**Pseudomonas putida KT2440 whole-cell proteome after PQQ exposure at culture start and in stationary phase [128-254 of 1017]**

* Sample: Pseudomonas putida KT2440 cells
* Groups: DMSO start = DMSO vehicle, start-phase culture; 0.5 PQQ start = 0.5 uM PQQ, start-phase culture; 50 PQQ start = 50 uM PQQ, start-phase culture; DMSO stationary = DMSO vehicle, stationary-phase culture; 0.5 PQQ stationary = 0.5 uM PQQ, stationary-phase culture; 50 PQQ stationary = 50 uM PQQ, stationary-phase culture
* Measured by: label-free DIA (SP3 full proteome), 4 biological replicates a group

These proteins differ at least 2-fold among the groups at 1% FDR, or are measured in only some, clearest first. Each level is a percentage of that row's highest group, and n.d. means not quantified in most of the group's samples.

* pvdE Pyoverdine ABC export system, fused ATPase and permease components — DMSO start = 97, 0.5 PQQ start = 100, 50 PQQ start = 80, DMSO stationary = n.d., 0.5 PQQ stationary = n.d., 50 PQQ stationary = 9
* rlmN Dual-specificity RNA methyltransferase RlmN — DMSO start = 59, 0.5 PQQ start = 76, 50 PQQ start = 100, DMSO stationary = 30, 0.5 PQQ stationary = 29, 50 PQQ stationary = 31
* PP_1786 Glycosyl transferase — DMSO start = 68, 0.5 PQQ start = 100, 50 PQQ start = 94, DMSO stationary = 29, 0.5 PQQ stationary = 27, 50 PQQ stationary = 27
* PP_2927 Methyltransferase domain-containing protein — DMSO start = 36, 0.5 PQQ start = 28, 50 PQQ start = 26, DMSO stationary = 100, 0.5 PQQ stationary = 93, 50 PQQ stationary = 89
* PP_1726 ABC transporter, periplasmic binding protein — DMSO start = 63, 0.5 PQQ start = 36, 50 PQQ start = 16, DMSO stationary = 98, 0.5 PQQ stationary = 99, 50 PQQ stationary = 100
* cyoA Ubiquinol oxidase subunit 2 — DMSO start = 82, 0.5 PQQ start = 100, 50 PQQ start = 94, DMSO stationary = 28, 0.5 PQQ stationary = 26, 50 PQQ stationary = 29
* bioB Biotin synthase — DMSO start = 60, 0.5 PQQ start = 90, 50 PQQ start = 100, DMSO stationary = 18, 0.5 PQQ stationary = 20, 50 PQQ stationary = 21
* mgtA Magnesium-transporting ATPase, P-type 1 — DMSO start = 79, 0.5 PQQ start = 100, 50 PQQ start = 67, DMSO stationary = 10, 0.5 PQQ stationary = n.d., 50 PQQ stationary = 10
* peaA Quinohaemoprotein amine dehydrogenase, alpha subunit — DMSO start = 59, 0.5 PQQ start = 32, 50 PQQ start = 21, DMSO stationary = 99, 0.5 PQQ stationary = 100, 50 PQQ stationary = 98
* PP_2197 Lipoprotein — DMSO start = 27, 0.5 PQQ start = 26, 50 PQQ start = 12, DMSO stationary = 100, 0.5 PQQ stationary = 75, 50 PQQ stationary = 54
* kguE Epimerase — DMSO start = 100, 0.5 PQQ start = 73, 50 PQQ start = 94, DMSO stationary = 22, 0.5 PQQ stationary = 24, 50 PQQ stationary = 22
* PP_3126 Polysaccharide exported protein — DMSO start = 30, 0.5 PQQ start = 29, 50 PQQ start = 28, DMSO stationary = 100, 0.5 PQQ stationary = 98, 50 PQQ stationary = 94
* paaK Phenylacetate-coenzyme A ligase — DMSO start = 83, 0.5 PQQ start = 14, 50 PQQ start = 17, DMSO stationary = 93, 0.5 PQQ stationary = 100, 50 PQQ stationary = 94
* PP_5562 Uncharacterized protein — DMSO start = 26, 0.5 PQQ start = 63, 50 PQQ start = 100, DMSO stationary = 13, 0.5 PQQ stationary = 17, 50 PQQ stationary = 14
* PP_2107 Glutaredoxin — DMSO start = 67, 0.5 PQQ start = 51, 50 PQQ start = 25, DMSO stationary = 100, 0.5 PQQ stationary = 100, 50 PQQ stationary = 97
* PP_3402 DUF1652 domain-containing protein — DMSO start = 31, 0.5 PQQ start = 17, 50 PQQ start = 27, DMSO stationary = 95, 0.5 PQQ stationary = 93, 50 PQQ stationary = 100
* PP_5538 ABC transporter, substrate-binding protein — DMSO start = 18, 0.5 PQQ start = 22, 50 PQQ start = 36, DMSO stationary = 100, 0.5 PQQ stationary = 45, 50 PQQ stationary = 31
* hyuC N-carbamoyl-beta-alanine amidohydrolase/allantoine amidohydrolase 2 — DMSO start = 48, 0.5 PQQ start = 43, 50 PQQ start = 28, DMSO stationary = 93, 0.5 PQQ stationary = 98, 50 PQQ stationary = 100
* amaD D-lysine oxidase — DMSO start = 88, 0.5 PQQ start = 100, 50 PQQ start = 84, DMSO stationary = 22, 0.5 PQQ stationary = 20, 50 PQQ stationary = 24
* PP_1091 Leucyl-tRNA synthetase — DMSO start = 100, 0.5 PQQ start = 23, 50 PQQ start = 6, DMSO stationary = 17, 0.5 PQQ stationary = 22, 50 PQQ stationary = 24
* PP_5529 Epimerase — DMSO start = 67, 0.5 PQQ start = 100, 50 PQQ start = 80, DMSO stationary = 22, 0.5 PQQ stationary = 24, 50 PQQ stationary = 25
* PP_4888 Methyl-accepting chemotaxis transducer — DMSO start = 39, 0.5 PQQ start = 26, 50 PQQ start = 29, DMSO stationary = 91, 0.5 PQQ stationary = 100, 50 PQQ stationary = 94
* yfgD Arsenate reductase — DMSO start = 49, 0.5 PQQ start = 70, 50 PQQ start = 100, DMSO stationary = 20, 0.5 PQQ stationary = 22, 50 PQQ stationary = 22
* liuC Methylglutaconyl-CoA hydratase — DMSO start = 100, 0.5 PQQ start = 33, 50 PQQ start = 22, DMSO stationary = 84, 0.5 PQQ stationary = 87, 50 PQQ stationary = 85
* cusF Probable exported copper efflux protein — DMSO start = 89, 0.5 PQQ start = 40, 50 PQQ start = 13, DMSO stationary = 94, 0.5 PQQ stationary = 100, 50 PQQ stationary = 86
* lpdV Dihydrolipoyl dehydrogenase — DMSO start = 98, 0.5 PQQ start = 34, 50 PQQ start = 24, DMSO stationary = 95, 0.5 PQQ stationary = 100, 50 PQQ stationary = 92
* PP_3421 histidine kinase — DMSO start = 45, 0.5 PQQ start = 29, 50 PQQ start = 29, DMSO stationary = 100, 0.5 PQQ stationary = 99, 50 PQQ stationary = 97
* PP_2215 Acetyl-CoA acetyltransferase — DMSO start = 71, 0.5 PQQ start = 31, 50 PQQ start = 32, DMSO stationary = 96, 0.5 PQQ stationary = 100, 50 PQQ stationary = 95
* PP_3312 Heat shock protein — DMSO start = 26, 0.5 PQQ start = 18, 50 PQQ start = 19, DMSO stationary = 100, 0.5 PQQ stationary = 93, 50 PQQ stationary = 88
* yqeF Acetyl-CoA acetyltransferase — DMSO start = 99, 0.5 PQQ start = 31, 50 PQQ start = 27, DMSO stationary = 97, 0.5 PQQ stationary = 95, 50 PQQ stationary = 100
* ibpA Small heat shock protein IbpA — DMSO start = 56, 0.5 PQQ start = 64, 50 PQQ start = 100, DMSO stationary = 21, 0.5 PQQ stationary = 17, 50 PQQ stationary = 16
* cbcX Choline / betaine / carnitine ABC transporter-substrate binding protein — DMSO start = 53, 0.5 PQQ start = 35, 50 PQQ start = 34, DMSO stationary = 98, 0.5 PQQ stationary = 100, 50 PQQ stationary = 96
* PP_1207 HIT domain-containing protein — DMSO start = 80, 0.5 PQQ start = 49, 50 PQQ start = 27, DMSO stationary = 100, 0.5 PQQ stationary = 89, 50 PQQ stationary = 86
* clpV Protein ClpV1 — DMSO start = 65, 0.5 PQQ start = 76, 50 PQQ start = 100, DMSO stationary = 34, 0.5 PQQ stationary = 31, 50 PQQ stationary = 32
* PP_2396 DUF4174 domain-containing protein — DMSO start = 57, 0.5 PQQ start = 42, 50 PQQ start = 17, DMSO stationary = 100, 0.5 PQQ stationary = 94, 50 PQQ stationary = 95
* hmgB fumarylacetoacetase — DMSO start = 100, 0.5 PQQ start = 33, 50 PQQ start = 29, DMSO stationary = 75, 0.5 PQQ stationary = 73, 50 PQQ stationary = 75
* pstS Phosphate-binding protein PstS — DMSO start = 74, 0.5 PQQ start = 34, 50 PQQ start = 16, DMSO stationary = 100, 0.5 PQQ stationary = 95, 50 PQQ stationary = 97
* PP_4872 UPF0313 protein PP_4872 — DMSO start = 67, 0.5 PQQ start = 100, 50 PQQ start = 94, DMSO stationary = 25, 0.5 PQQ stationary = 26, 50 PQQ stationary = 25
* PP_0861 Outer membrane ferric siderophore receptor — DMSO start = 100, 0.5 PQQ start = 80, 50 PQQ start = 53, DMSO stationary = 25, 0.5 PQQ stationary = 27, 50 PQQ stationary = 27
* PP_2352 Cell division protein ZapE — DMSO start = 49, 0.5 PQQ start = 72, 50 PQQ start = 100, DMSO stationary = 23, 0.5 PQQ stationary = 23, 50 PQQ stationary = 24
* emrA Multidrug efflux transport system-membrane fusion protein — DMSO start = 54, 0.5 PQQ start = 76, 50 PQQ start = 100, DMSO stationary = 27, 0.5 PQQ stationary = 29, 50 PQQ stationary = 27
* amiC N-acetylmuramoyl-L-alanine amidase — DMSO start = 70, 0.5 PQQ start = 87, 50 PQQ start = 100, DMSO stationary = 33, 0.5 PQQ stationary = 35, 50 PQQ stationary = 35
* PP_4605 Transcriptional regulator, AraC family — DMSO start = 53, 0.5 PQQ start = 19, 50 PQQ start = 53, DMSO stationary = 100, 0.5 PQQ stationary = 99, 50 PQQ stationary = 94
* PP_2294 Uncharacterized protein — DMSO start = 50, 0.5 PQQ start = 78, 50 PQQ start = 100, DMSO stationary = 32, 0.5 PQQ stationary = 27, 50 PQQ stationary = 23
* PP_5099 DUF4426 domain-containing protein — DMSO start = 58, 0.5 PQQ start = 34, 50 PQQ start = 23, DMSO stationary = 100, 0.5 PQQ stationary = 97, 50 PQQ stationary = 89
* PP_3108 Rhs-related protein — DMSO start = 63, 0.5 PQQ start = 89, 50 PQQ start = 100, DMSO stationary = 30, 0.5 PQQ stationary = 32, 50 PQQ stationary = 31
* rlpA Endolytic peptidoglycan transglycosylase RlpA — DMSO start = 78, 0.5 PQQ start = 69, 50 PQQ start = 100, DMSO stationary = 20, 0.5 PQQ stationary = 17, 50 PQQ stationary = 20
* pobA p-hydroxybenzoate hydroxylase — DMSO start = 98, 0.5 PQQ start = 97, 50 PQQ start = 100, DMSO stationary = 36, 0.5 PQQ stationary = 31, 50 PQQ stationary = 32
* PP_3081 YbhB/YbcL family Raf kinase inhibitor-like protein — DMSO start = 58, 0.5 PQQ start = 27, 50 PQQ start = 14, DMSO stationary = 98, 0.5 PQQ stationary = 91, 50 PQQ stationary = 100
* glcG GlcG protein — DMSO start = 49, 0.5 PQQ start = 51, 50 PQQ start = 16, DMSO stationary = 86, 0.5 PQQ stationary = 89, 50 PQQ stationary = 100
* aroP-II Aromatic amino acid transport protein — DMSO start = 64, 0.5 PQQ start = 68, 50 PQQ start = 100, DMSO stationary = 26, 0.5 PQQ stationary = 21, 50 PQQ stationary = 23
* PP_3130 mannan endo-1,4-beta-mannosidase — DMSO start = 36, 0.5 PQQ start = 36, 50 PQQ start = 44, DMSO stationary = 100, 0.5 PQQ stationary = 98, 50 PQQ stationary = 91
* PP_1184 Dienelactone hydrolase family protein — DMSO start = 63, 0.5 PQQ start = 41, 50 PQQ start = 31, DMSO stationary = 100, 0.5 PQQ stationary = 100, 50 PQQ stationary = 99
* caiX Carnitine uptake ABC transporter, periplasmic component — DMSO start = 33, 0.5 PQQ start = 23, 50 PQQ start = 21, DMSO stationary = 100, 0.5 PQQ stationary = 98, 50 PQQ stationary = 96
* PP_0308 Dipeptidase — DMSO start = 62, 0.5 PQQ start = 35, 50 PQQ start = 27, DMSO stationary = 99, 0.5 PQQ stationary = 100, 50 PQQ stationary = 98
* gltI Glutamate / aspartate ABC transporter-periplasmic binding protein — DMSO start = 89, 0.5 PQQ start = 35, 50 PQQ start = 20, DMSO stationary = 100, 0.5 PQQ stationary = 94, 50 PQQ stationary = 95
* PP_3984 Transposase — DMSO start = 38, 0.5 PQQ start = 44, 50 PQQ start = 15, DMSO stationary = 81, 0.5 PQQ stationary = 100, 50 PQQ stationary = 75
* mcoA Mn(II) copper oxidase A — DMSO start = 50, 0.5 PQQ start = 23, 50 PQQ start = 22, DMSO stationary = 97, 0.5 PQQ stationary = 100, 50 PQQ stationary = 93
* stcD N-methylproline demethylase — DMSO start = 78, 0.5 PQQ start = 95, 50 PQQ start = 100, DMSO stationary = 34, 0.5 PQQ stationary = 34, 50 PQQ stationary = 34
* PP_0639 DUF4276 family protein — DMSO start = 64, 0.5 PQQ start = 90, 50 PQQ start = 100, DMSO stationary = 27, 0.5 PQQ stationary = 29, 50 PQQ stationary = 28
* PP_5156 DUF4399 domain-containing protein — DMSO start = 84, 0.5 PQQ start = 42, 50 PQQ start = 24, DMSO stationary = 100, 0.5 PQQ stationary = 99, 50 PQQ stationary = 88
* bdhA 2,3-butanediol dehydrogenase — DMSO start = 85, 0.5 PQQ start = n.d., 50 PQQ start = 9, DMSO stationary = 100, 0.5 PQQ stationary = 93, 50 PQQ stationary = 93
* PP_3724 Acyl-CoA synthetase — DMSO start = 54, 0.5 PQQ start = 78, 50 PQQ start = 100, DMSO stationary = 27, 0.5 PQQ stationary = 24, 50 PQQ stationary = 23
* glnK Activator of NRII(GlnL/NtrB) phosphatase — DMSO start = 70, 0.5 PQQ start = 29, 50 PQQ start = 22, DMSO stationary = 100, 0.5 PQQ stationary = 94, 50 PQQ stationary = 94
* PP_4867 Branched-chain amino acid ABC transporter, periplasmic amino acid-binding protein (BraC-like) — DMSO start = 64, 0.5 PQQ start = 28, 50 PQQ start = 26, DMSO stationary = 100, 0.5 PQQ stationary = 92, 50 PQQ stationary = 91
* dppA-III Dipeptide ABC transporter-periplasmic binding protein — DMSO start = 60, 0.5 PQQ start = 40, 50 PQQ start = 32, DMSO stationary = 91, 0.5 PQQ stationary = 98, 50 PQQ stationary = 100
* PP_3175 Dioxygenase, ferredoxin reductase component — DMSO start = 33, 0.5 PQQ start = 29, 50 PQQ start = 26, DMSO stationary = 97, 0.5 PQQ stationary = 100, 50 PQQ stationary = 99
* PP_2247 Endoribonuclease — DMSO start = 70, 0.5 PQQ start = 38, 50 PQQ start = 19, DMSO stationary = 100, 0.5 PQQ stationary = 92, 50 PQQ stationary = 94
* acd Short-chain acyl-CoA dehydrogenase — DMSO start = 86, 0.5 PQQ start = 34, 50 PQQ start = 43, DMSO stationary = 97, 0.5 PQQ stationary = 100, 50 PQQ stationary = 95
* gcl Glyoxylate carboligase — DMSO start = 100, 0.5 PQQ start = 99, 50 PQQ start = 88, DMSO stationary = 25, 0.5 PQQ stationary = 31, 50 PQQ stationary = 29
* PP_4561 UPF0337 protein PP_4561 — DMSO start = 61, 0.5 PQQ start = 38, 50 PQQ start = 16, DMSO stationary = 50, 0.5 PQQ stationary = 96, 50 PQQ stationary = 100
* recQ DNA helicase — DMSO start = 65, 0.5 PQQ start = 89, 50 PQQ start = 100, DMSO stationary = 34, 0.5 PQQ stationary = 33, 50 PQQ stationary = 31
* PP_0087 DUF1161 domain-containing protein — DMSO start = 67, 0.5 PQQ start = 34, 50 PQQ start = 18, DMSO stationary = 100, 0.5 PQQ stationary = 80, 50 PQQ stationary = 85
* yedA Amino acid exporter for phenylalanine, threonine — DMSO start = 53, 0.5 PQQ start = 100, 50 PQQ start = 83, DMSO stationary = 21, 0.5 PQQ stationary = 24, 50 PQQ stationary = 25
* aacs Acetoacetyl-coenzyme A synthetase — DMSO start = 55, 0.5 PQQ start = 45, 50 PQQ start = 34, DMSO stationary = 100, 0.5 PQQ stationary = 95, 50 PQQ stationary = 95
* PP_4707 OsmY-related protein — DMSO start = 100, 0.5 PQQ start = 61, 50 PQQ start = 22, DMSO stationary = 71, 0.5 PQQ stationary = 89, 50 PQQ stationary = 82
* rpoS RNA polymerase sigma factor RpoS — DMSO start = 100, 0.5 PQQ start = 77, 50 PQQ start = 87, DMSO stationary = 28, 0.5 PQQ stationary = 28, 50 PQQ stationary = 29
* PP_1921 Restriction endonuclease type IV Mrr domain-containing protein — DMSO start = 41, 0.5 PQQ start = 73, 50 PQQ start = 100, DMSO stationary = 14, 0.5 PQQ stationary = 8, 50 PQQ stationary = 10
* artJ L-arginine ABC transporter-periplasmic binding subunit — DMSO start = 73, 0.5 PQQ start = 35, 50 PQQ start = 25, DMSO stationary = 100, 0.5 PQQ stationary = 98, 50 PQQ stationary = 96
* ttcA tRNA-cytidine(32) 2-sulfurtransferase — DMSO start = 72, 0.5 PQQ start = 100, 50 PQQ start = 90, DMSO stationary = 30, 0.5 PQQ stationary = 30, 50 PQQ stationary = 33
* PP_0508 Zinc-binding protein — DMSO start = 87, 0.5 PQQ start = 51, 50 PQQ start = 12, DMSO stationary = 90, 0.5 PQQ stationary = 78, 50 PQQ stationary = 100
* algC Phosphomannomutase/phosphoglucomutase — DMSO start = 92, 0.5 PQQ start = 89, 50 PQQ start = 100, DMSO stationary = 35, 0.5 PQQ stationary = 37, 50 PQQ stationary = 38
* ivd Isovaleryl-CoA dehydrogenase — DMSO start = 90, 0.5 PQQ start = 34, 50 PQQ start = 38, DMSO stationary = 92, 0.5 PQQ stationary = 100, 50 PQQ stationary = 97
* htrG Signal transduction protein — DMSO start = 83, 0.5 PQQ start = 85, 50 PQQ start = 100, DMSO stationary = 28, 0.5 PQQ stationary = 24, 50 PQQ stationary = 26
* gstA Protein GstA — DMSO start = 32, 0.5 PQQ start = 28, 50 PQQ start = 31, DMSO stationary = 96, 0.5 PQQ stationary = 100, 50 PQQ stationary = 89
* PP_3697 Uncharacterized protein — DMSO start = 55, 0.5 PQQ start = 23, 50 PQQ start = n.d., DMSO stationary = 100, 0.5 PQQ stationary = 97, 50 PQQ stationary = 98
* ccoN-I cytochrome-c oxidase — DMSO start = 63, 0.5 PQQ start = 100, 50 PQQ start = 84, DMSO stationary = 29, 0.5 PQQ stationary = 31, 50 PQQ stationary = 35
* pucM 5-hydroxyisourate hydrolase — DMSO start = 100, 0.5 PQQ start = 47, 50 PQQ start = 22, DMSO stationary = 100, 0.5 PQQ stationary = 97, 50 PQQ stationary = 96
* gltL Glutamate / aspartate ABC transporter-ATP binding subunit — DMSO start = 100, 0.5 PQQ start = 79, 50 PQQ start = 87, DMSO stationary = 37, 0.5 PQQ stationary = 30, 50 PQQ stationary = 29
* yhiN Oxidoreductase with FAD/NAD(P)-binding domain — DMSO start = 72, 0.5 PQQ start = 100, 50 PQQ start = 99, DMSO stationary = 31, 0.5 PQQ stationary = 30, 50 PQQ stationary = 30
* nrdA Ribonucleoside-diphosphate reductase — DMSO start = 68, 0.5 PQQ start = 94, 50 PQQ start = 100, DMSO stationary = 37, 0.5 PQQ stationary = 36, 50 PQQ stationary = 37
* PP_2213 Acyl-CoA synthetase — DMSO start = 86, 0.5 PQQ start = 29, 50 PQQ start = 33, DMSO stationary = 100, 0.5 PQQ stationary = 98, 50 PQQ stationary = 93
* PP_3420 histidine kinase — DMSO start = 47, 0.5 PQQ start = 43, 50 PQQ start = 36, DMSO stationary = 99, 0.5 PQQ stationary = 100, 50 PQQ stationary = 95
* PP_4793 Uncharacterized protein — DMSO start = 29, 0.5 PQQ start = 26, 50 PQQ start = 24, DMSO stationary = 85, 0.5 PQQ stationary = 100, 50 PQQ stationary = 97
* PP_2712 Uncharacterized protein — DMSO start = 93, 0.5 PQQ start = 33, 50 PQQ start = 17, DMSO stationary = 72, 0.5 PQQ stationary = 86, 50 PQQ stationary = 100
* PP_5332 Putative glucose-6-phosphate 1-epimerase — DMSO start = 83, 0.5 PQQ start = 47, 50 PQQ start = 24, DMSO stationary = 100, 0.5 PQQ stationary = 97, 50 PQQ stationary = 97
* PP_5482 Uncharacterized protein — DMSO start = 55, 0.5 PQQ start = 77, 50 PQQ start = 100, DMSO stationary = 25, 0.5 PQQ stationary = 29, 50 PQQ stationary = 24
* PP_3612 TonB-dependent receptor — DMSO start = 100, 0.5 PQQ start = 71, 50 PQQ start = 54, DMSO stationary = 26, 0.5 PQQ stationary = 31, 50 PQQ stationary = 29
* PP_0693 Chromosome partitioning protein ParA — DMSO start = 75, 0.5 PQQ start = 84, 50 PQQ start = 100, DMSO stationary = 41, 0.5 PQQ stationary = 38, 50 PQQ stationary = 38
* PP_3743 DUF2388 domain-containing protein — DMSO start = 70, 0.5 PQQ start = 100, 50 PQQ start = 99, DMSO stationary = 27, 0.5 PQQ stationary = 18, 50 PQQ stationary = 23
* purU-III Formyltetrahydrofolate deformylase — DMSO start = 74, 0.5 PQQ start = 86, 50 PQQ start = 100, DMSO stationary = 27, 0.5 PQQ stationary = 32, 50 PQQ stationary = 33
* PP_0134 BON domain-containing protein — DMSO start = 51, 0.5 PQQ start = 30, 50 PQQ start = 23, DMSO stationary = 81, 0.5 PQQ stationary = 100, 50 PQQ stationary = 97
* PP_0092 Lipoprotein — DMSO start = 87, 0.5 PQQ start = n.d., 50 PQQ start = 16, DMSO stationary = 99, 0.5 PQQ stationary = 100, 50 PQQ stationary = 98
* PP_3553 AMP-binding domain protein — DMSO start = 70, 0.5 PQQ start = 88, 50 PQQ start = 100, DMSO stationary = 27, 0.5 PQQ stationary = 25, 50 PQQ stationary = 28
* flgD Basal-body rod modification protein FlgD — DMSO start = 58, 0.5 PQQ start = 25, 50 PQQ start = 51, DMSO stationary = 76, 0.5 PQQ stationary = 100, 50 PQQ stationary = 90
* PP_5389 Isoprenylcysteine carboxyl methyltransferase — DMSO start = 55, 0.5 PQQ start = 61, 50 PQQ start = 100, DMSO stationary = 40, 0.5 PQQ stationary = 32, 50 PQQ stationary = 27
* mgtC Protein MgtC — DMSO start = 100, 0.5 PQQ start = 4, 50 PQQ start = n.d., DMSO stationary = n.d., 0.5 PQQ stationary = n.d., 50 PQQ stationary = 6
* mscMB Mechanosensitive channel of miniconductance — DMSO start = 62, 0.5 PQQ start = 95, 50 PQQ start = 100, DMSO stationary = 34, 0.5 PQQ stationary = 28, 50 PQQ stationary = 32
* PP_1110 serine O-acetyltransferase — DMSO start = 100, 0.5 PQQ start = n.d., 50 PQQ start = 21, DMSO stationary = 38, 0.5 PQQ stationary = 40, 50 PQQ stationary = 38
* PP_1195 DUF5666 domain-containing protein — DMSO start = 68, 0.5 PQQ start = 54, 50 PQQ start = 28, DMSO stationary = 92, 0.5 PQQ stationary = 100, 50 PQQ stationary = 100
* ycaC-I Hydrolase — DMSO start = 40, 0.5 PQQ start = 33, 50 PQQ start = 38, DMSO stationary = 100, 0.5 PQQ stationary = 92, 50 PQQ stationary = 98
* PP_3249 Oxidoreductase — DMSO start = 62, 0.5 PQQ start = 39, 50 PQQ start = 23, DMSO stationary = 98, 0.5 PQQ stationary = 98, 50 PQQ stationary = 100
* PP_1663 Dehydrogenase — DMSO start = 92, 0.5 PQQ start = 40, 50 PQQ start = 27, DMSO stationary = 97, 0.5 PQQ stationary = 100, 50 PQQ stationary = 96
* rep ATP-dependent DNA helicase Rep — DMSO start = 67, 0.5 PQQ start = 92, 50 PQQ start = 100, DMSO stationary = 35, 0.5 PQQ stationary = 32, 50 PQQ stationary = 32
* xenA XenA — DMSO start = 80, 0.5 PQQ start = 86, 50 PQQ start = 100, DMSO stationary = 41, 0.5 PQQ stationary = 38, 50 PQQ stationary = 37
* cspA-I Major cold shock protein — DMSO start = 80, 0.5 PQQ start = 100, 50 PQQ start = 91, DMSO stationary = 24, 0.5 PQQ stationary = 17, 50 PQQ stationary = 18
* PP_0672 Sensory box protein — DMSO start = 70, 0.5 PQQ start = 79, 50 PQQ start = 100, DMSO stationary = 34, 0.5 PQQ stationary = 33, 50 PQQ stationary = 32
* cigR Integral membrane protein — DMSO start = 55, 0.5 PQQ start = 33, 50 PQQ start = 20, DMSO stationary = 100, 0.5 PQQ stationary = 89, 50 PQQ stationary = 86
* PP_1928 protein-tyrosine-phosphatase — DMSO start = 51, 0.5 PQQ start = 100, 50 PQQ start = 65, DMSO stationary = 20, 0.5 PQQ stationary = 22, 50 PQQ stationary = 25
* PP_1824 Smr domain protein — DMSO start = 77, 0.5 PQQ start = 81, 50 PQQ start = 100, DMSO stationary = 37, 0.5 PQQ stationary = 33, 50 PQQ stationary = 35
* PP_2666 Rhodanese domain-containing protein — DMSO start = 32, 0.5 PQQ start = 14, 50 PQQ start = n.d., DMSO stationary = 100, 0.5 PQQ stationary = 65, 50 PQQ stationary = 51
* PP_0354 CBS domain protein — DMSO start = 77, 0.5 PQQ start = 34, 50 PQQ start = 30, DMSO stationary = 88, 0.5 PQQ stationary = 98, 50 PQQ stationary = 100
* PP_3321 DUF4440 domain-containing protein — DMSO start = 49, 0.5 PQQ start = 43, 50 PQQ start = 100, DMSO stationary = 35, 0.5 PQQ stationary = 26, 50 PQQ stationary = 29
* eco Ecotin — DMSO start = 74, 0.5 PQQ start = 42, 50 PQQ start = 30, DMSO stationary = 100, 0.5 PQQ stationary = 94, 50 PQQ stationary = 94
* PP_3909 Uncharacterized protein — DMSO start = 64, 0.5 PQQ start = 95, 50 PQQ start = 100, DMSO stationary = 24, 0.5 PQQ stationary = 19, 50 PQQ stationary = 22
* PP_0076 Choline betaine-binding protein — DMSO start = 64, 0.5 PQQ start = 43, 50 PQQ start = 28, DMSO stationary = 100, 0.5 PQQ stationary = 96, 50 PQQ stationary = 100
* benD 1,6-dihydroxycyclohexa-2,4-diene-1-carboxylate dehydrogenase — DMSO start = 100, 0.5 PQQ start = 69, 50 PQQ start = 61, DMSO stationary = 33, 0.5 PQQ stationary = 28, 50 PQQ stationary = 29